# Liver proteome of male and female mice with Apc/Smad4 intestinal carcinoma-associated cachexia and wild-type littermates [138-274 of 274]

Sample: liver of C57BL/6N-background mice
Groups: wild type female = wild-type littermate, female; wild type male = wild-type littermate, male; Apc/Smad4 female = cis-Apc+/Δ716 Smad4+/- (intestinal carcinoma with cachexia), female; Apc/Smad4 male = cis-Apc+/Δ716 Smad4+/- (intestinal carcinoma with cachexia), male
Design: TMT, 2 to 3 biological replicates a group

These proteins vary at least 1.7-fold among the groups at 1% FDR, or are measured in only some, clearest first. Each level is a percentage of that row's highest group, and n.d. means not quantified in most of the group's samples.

| Gene name | Name | wild type female | wild type male | Apc/Smad4 female | Apc/Smad4 male |
| --- | --- | --- | --- | --- | --- |
| Acss3 | Acyl-CoA synthetase short-chain family member 3, mitochondrial | 100 | 72 | 56 | 45 |
| Pklr | Pyruvate kinase PKLR | 86 | 100 | 55 | 57 |
| Abcd3 | ATP-binding cassette sub-family D member 3 | 93 | 100 | 54 | 55 |
| Ostc | Oligosaccharyltransferase complex subunit OSTC | 56 | 64 | 97 | 100 |
| A2m | Alpha-2-macroglobulin-P | 47 | 38 | 72 | 100 |
| Sarnp | SAP domain-containing ribonucleoprotein | 100 | 84 | 56 | 51 |
| Cyp2f2 | Cytochrome P450 2F2 | 60 | 100 | 42 | 62 |
| Gclc | Glutamate--cysteine ligase catalytic subunit | 93 | 100 | 52 | 60 |
| Cyp2d10 | Cytochrome P450 2D10 | 74 | 100 | 49 | 73 |
| Utp3 | Something about silencing protein 10 | 100 | 51 | 68 | 45 |
| Gpx1 | Glutathione peroxidase 1 | 100 | 96 | 56 | 43 |
| Hpd | 4-hydroxyphenylpyruvate dioxygenase | 100 | 92 | 52 | 51 |
| Lonp2 | Lon protease homolog 2, peroxisomal | 87 | 100 | 50 | 50 |
| Flot1 | Flotillin-1 | 100 | 94 | 56 | 53 |
| Ttc36 | Tetratricopeptide repeat protein 36 | 100 | 86 | 50 | 60 |
| Tat | Tyrosine aminotransferase | 42 | 39 | 100 | 62 |
| Urad | 2-oxo-4-hydroxy-4-carboxy-5-ureidoimidazoline decarboxylase | 53 | 49 | 100 | 88 |
| Hgd | Homogentisate 1,2-dioxygenase | 97 | 100 | 53 | 57 |
| Pkm | Pyruvate kinase PKM | 53 | 53 | 100 | 85 |
| Fgb | Fibrinogen beta chain | 43 | 50 | 80 | 100 |
| Fabp4 | Fatty acid-binding protein, adipocyte | 41 | 47 | 100 | 72 |
| Aldoa | Fructose-bisphosphate aldolase A | 53 | 53 | 100 | 81 |
| Acox1 | Peroxisomal acyl-coenzyme A oxidase 1 | 98 | 100 | 53 | 51 |
| Alb | Albumin | 100 | 100 | 47 | 60 |
| Aox1 | Aldehyde oxidase 1 | 75 | 100 | 54 | 59 |
| Apoa4 | Apolipoprotein A-IV | 47 | 47 | 100 | 72 |
| Slc10a1 | Hepatic sodium/bile acid cotransporter | 100 | 85 | 61 | 53 |
| Cyp51a1 | Lanosterol 14-alpha demethylase | 45 | 40 | 76 | 100 |
| Sord | Sorbitol dehydrogenase | 96 | 100 | 51 | 51 |
| Cyp39a1 | 24-hydroxycholesterol 7-alpha-hydroxylase | 82 | 48 | 100 | 68 |
| Steap4 | Metalloreductase STEAP4 | 53 | 56 | 100 | 93 |
| Ppp1cb | Serine/threonine-protein phosphatase PP1-beta catalytic subunit | 78 | 100 | 42 | 60 |
| Fabp1 | Fatty acid-binding protein, liver | 92 | 100 | 64 | 52 |
| Fbxo22 | F-box only protein 22 | 81 | 100 | 41 | 71 |
| Acsm3 | Acyl-coenzyme A synthetase ACSM3, mitochondrial | 86 | 100 | 57 | 51 |
| Fndc3b | Fibronectin type III domain-containing protein 3B | 91 | 100 | 67 | 55 |
| Cyp17a1 | Steroid 17-alpha-hydroxylase/17,20 lyase | 51 | 48 | 100 | 85 |
| Abat | 4-aminobutyrate aminotransferase, mitochondrial | 97 | 100 | 54 | 43 |
| Pah | Phenylalanine-4-hydroxylase | 84 | 100 | 49 | 51 |
| Ppib | Peptidyl-prolyl cis-trans isomerase B | 54 | 59 | 78 | 100 |
| Eci1 | Enoyl-CoA delta isomerase 1, mitochondrial | 100 | 94 | 63 | 54 |
| Lactb2 | Endoribonuclease LACTB2 | 80 | 100 | 53 | 61 |
| Retsat | All-trans-retinol 13,14-reductase | 100 | 97 | 56 | 58 |
| L3hypdh | Trans-L-3-hydroxyproline dehydratase | 100 | 65 | 49 | 58 |
| Bdh1 | D-beta-hydroxybutyrate dehydrogenase, mitochondrial | 100 | 82 | 62 | 50 |
| Cirbp | Cold-inducible RNA-binding protein | 38 | 39 | 100 | 88 |
| Cyp4f14 | Leukotriene-B4 omega-hydroxylase 3 | 100 | 93 | 56 | 61 |
| Cotl1 | Coactosin-like protein | 65 | 56 | 100 | 87 |
| Reep6 | Receptor expression-enhancing protein 6 | 95 | 100 | 56 | 63 |
| Sec14l2 | SEC14-like protein 2 | 97 | 100 | 56 | 64 |
| Mug1 | Murinoglobulin-1 | 79 | 100 | 51 | 61 |
| H2bc1 | Histone H2B type 1-A | 76 | 51 | 91 | 100 |
| Mpc1 | Mitochondrial pyruvate carrier 1 | 100 | 65 | 70 | 52 |
| Rmdn2 | Regulator of microtubule dynamics protein 2 | 100 | 89 | 61 | 55 |
| Ascc3 | Activating signal cointegrator 1 complex subunit 3 | 51 | 65 | 100 | 85 |
| Tagln2 | Transgelin-2 | 62 | 56 | 94 | 100 |
| Gpi | Glucose-6-phosphate isomerase | 53 | 54 | 100 | 80 |
| Cyp8b1 | 7-alpha-hydroxycholest-4-en-3-one 12-alpha-hydroxylase | 77 | 100 | 52 | 48 |
| Calr | Calreticulin | 55 | 59 | 77 | 100 |
| G6pc1 | Glucose-6-phosphatase catalytic subunit 1 | 88 | 100 | 50 | 51 |
| Ces1c | Carboxylesterase 1C | 100 | 80 | 52 | 61 |
| Selenbp1 | Methanethiol oxidase | 52 | 86 | 84 | 100 |
| Gstm1 | Glutathione S-transferase Mu 1 | 85 | 100 | 50 | 53 |
| Akr1c6 | Estradiol 17 beta-dehydrogenase 5 | 93 | 100 | 49 | 56 |
| Ssr3 | Translocon-associated protein subunit gamma | 62 | 56 | 83 | 100 |
| Nsdhl | Sterol-4-alpha-carboxylate 3-dehydrogenase, decarboxylating | 48 | 46 | 77 | 100 |
| Acnat2 | Acyl-coenzyme A amino acid N-acyltransferase 2 | 61 | 53 | 89 | 100 |
| Rida | 2-iminobutanoate/2-iminopropanoate deaminase | 100 | 85 | 53 | 46 |
| Ugt1a9 | UDP-glucuronosyltransferase 1A9 | 100 | 57 | 46 | 49 |
| Mpc2 | Mitochondrial pyruvate carrier 2 | 100 | 67 | 72 | 51 |
| Sult2a2 | Sulfotransferase 2A2 | 73 | 46 | 100 | 43 |
| Eppk1 | Epiplakin | 48 | 50 | 100 | 93 |
| Mybbp1a | Myb-binding protein 1A | 54 | 51 | 100 | 94 |
| Pgrmc1 | Membrane-associated progesterone receptor component 1 | 86 | 100 | 50 | 74 |
| Gsta3 | Glutathione S-transferase A3 | 99 | 100 | 56 | 61 |
| Gstt3 | Glutathione S-transferase theta-3 | 100 | 74 | 59 | 55 |
| Retreg3 | Reticulophagy regulator 3 | 57 | 61 | 93 | 100 |
| Cat | Catalase | 99 | 100 | 57 | 57 |
| Pdia6 | Protein disulfide-isomerase A6 | 56 | 61 | 79 | 100 |
| Cyp2j5 | Cytochrome P450 2J5 | 90 | 100 | 55 | 62 |
| Ugt2a3 | UDP-glucuronosyltransferase 2A3 | 100 | 96 | 52 | 61 |
| Paip1 | Polyadenylate-binding protein-interacting protein 1 | 100 | 93 | 55 | 64 |
| Col4a1 | Collagen alpha-1(IV) chain | 54 | 89 | 82 | 100 |
| Ak2 | Adenylate kinase 2, mitochondrial | 100 | 100 | 66 | 56 |
| Vtn | Vitronectin | 47 | 51 | 62 | 100 |
| Ltf | Lactotransferrin | 63 | 49 | 74 | 100 |
| Rhot1 | Mitochondrial Rho GTPase 1 | 90 | 53 | 84 | 100 |
| Ethe1 | Persulfide dioxygenase ETHE1, mitochondrial | 97 | 100 | 55 | 54 |
| Mgll | Monoglyceride lipase | 100 | 86 | 58 | 54 |
| Ermp1 | Endoplasmic reticulum metallopeptidase 1 | 48 | 54 | 69 | 100 |
| Slc39a14 | Metal cation symporter ZIP14 | 57 | 56 | 91 | 100 |
| Taok3 | Serine/threonine-protein kinase TAO3 | 66 | 57 | 80 | 100 |
| Thrsp | Thyroid hormone-inducible hepatic protein | 71 | 100 | 56 | 61 |
| Aadat | Kynurenine/alpha-aminoadipate aminotransferase, mitochondrial | 83 | 100 | 50 | 46 |
| Pon1 | Serum paraoxonase/arylesterase 1 | 100 | 89 | 59 | 56 |
| Ca2 | Carbonic anhydrase 2 | 88 | 100 | 55 | 54 |
| Odr4 | Protein odr-4 homolog | 89 | 100 | 55 | 74 |
| Scp2 | Sterol carrier protein 2 | 62 | 100 | 55 | 62 |
| Apoe | Apolipoprotein E | 94 | 100 | 50 | 73 |
| Rbm15 | RNA-binding protein 15 | 54 | 51 | 100 | 89 |
| Aadac | Arylacetamide deacetylase | 85 | 100 | 54 | 65 |
| Cth | Cystathionine gamma-lyase | 100 | 93 | 57 | 53 |
| Soat2 | Sterol O-acyltransferase 2 | 63 | 55 | 100 | 82 |
| Nat8f2 | N-acetyltransferase family 8 member 2 | 83 | 100 | 49 | 82 |
| Ugdh | UDP-glucose 6-dehydrogenase | 77 | 100 | 56 | 56 |
| Decr1 | 2,4-dienoyl-CoA reductase [(3E)-enoyl-CoA-producing], mitochondrial | 100 | 92 | 68 | 55 |
| Ociad2 | OCIA domain-containing protein 2 | 64 | 100 | 56 | 60 |
| H1-2 | Histone H1.2 | 68 | 56 | 100 | 90 |
| Phyhd1 | Phytanoyl-CoA dioxygenase domain-containing protein 1 | 88 | 100 | 57 | 65 |
| Gcdh | Glutaryl-CoA dehydrogenase, mitochondrial | 95 | 100 | 64 | 55 |
| Msmo1 | Methylsterol monooxygenase 1 | 55 | 51 | 85 | 100 |
| Mvk | Mevalonate kinase | 60 | 51 | 84 | 100 |
| Cp | Ceruloplasmin | 51 | 57 | 75 | 100 |
| Acot4 | Peroxisomal succinyl-coenzyme A thioesterase | 100 | 84 | 68 | 55 |
| H2bc18 | Histone H2B type 2-B | 69 | 57 | 100 | 79 |
| Map2k3 | Dual specificity mitogen-activated protein kinase kinase 3 | 79 | 100 | 57 | 62 |
| Ptgr1 | Prostaglandin reductase 1 | 77 | 100 | 55 | 79 |
| Nup98 | Nuclear pore complex protein Nup98-Nup96 | 54 | 67 | 97 | 100 |
| Slc4a1 | Band 3 anion transport protein | 83 | 100 | 50 | 55 |
| Ripk1 | Receptor-interacting serine/threonine-protein kinase 1 | 67 | 51 | 79 | 100 |
| Col1a1 | Collagen alpha-1(I) chain | 81 | 53 | 100 | 84 |
| Arg1 | Arginase-1 | 57 | 61 | 100 | 93 |
| Ambp | Protein AMBP | 55 | 57 | 66 | 100 |
| Cyp2b10 | Cytochrome P450 2B10 | 100 | 58 | 81 | 53 |
| Cmah | Cytidine monophosphate-N-acetylneuraminic acid hydroxylase | 85 | 100 | 55 | 64 |
| Ngp | Neutrophilic granule protein | 55 | 54 | 92 | 100 |
| Isoc2a | Isochorismatase domain-containing protein 2A | 100 | 90 | 63 | 54 |
| Chordc1 | Cysteine and histidine-rich domain-containing protein 1 | 100 | 94 | 57 | 74 |
| Lgmn | Legumain | 63 | 58 | 100 | 82 |
| Fgl1 | Fibrinogen-like protein 1 | 75 | 57 | 67 | 100 |
| Slc25a4 | ADP/ATP translocase 1 | 63 | 54 | 100 | 77 |
| Ivd | Isovaleryl-CoA dehydrogenase, mitochondrial | 100 | 98 | 70 | 56 |
| Erg28 | Ergosterol biosynthetic protein 28 homolog | 67 | 54 | 80 | 100 |
| Hmgcs1 | Hydroxymethylglutaryl-CoA synthase, cytoplasmic | 60 | 57 | 87 | 100 |
| Suox | Sulfite oxidase, mitochondrial | 100 | 91 | 66 | 55 |
| Nap1l1 | Nucleosome assembly protein 1-like 1 | 56 | 66 | 93 | 100 |
| Aldh7a1 | Alpha-aminoadipic semialdehyde dehydrogenase | 89 | 100 | 57 | 58 |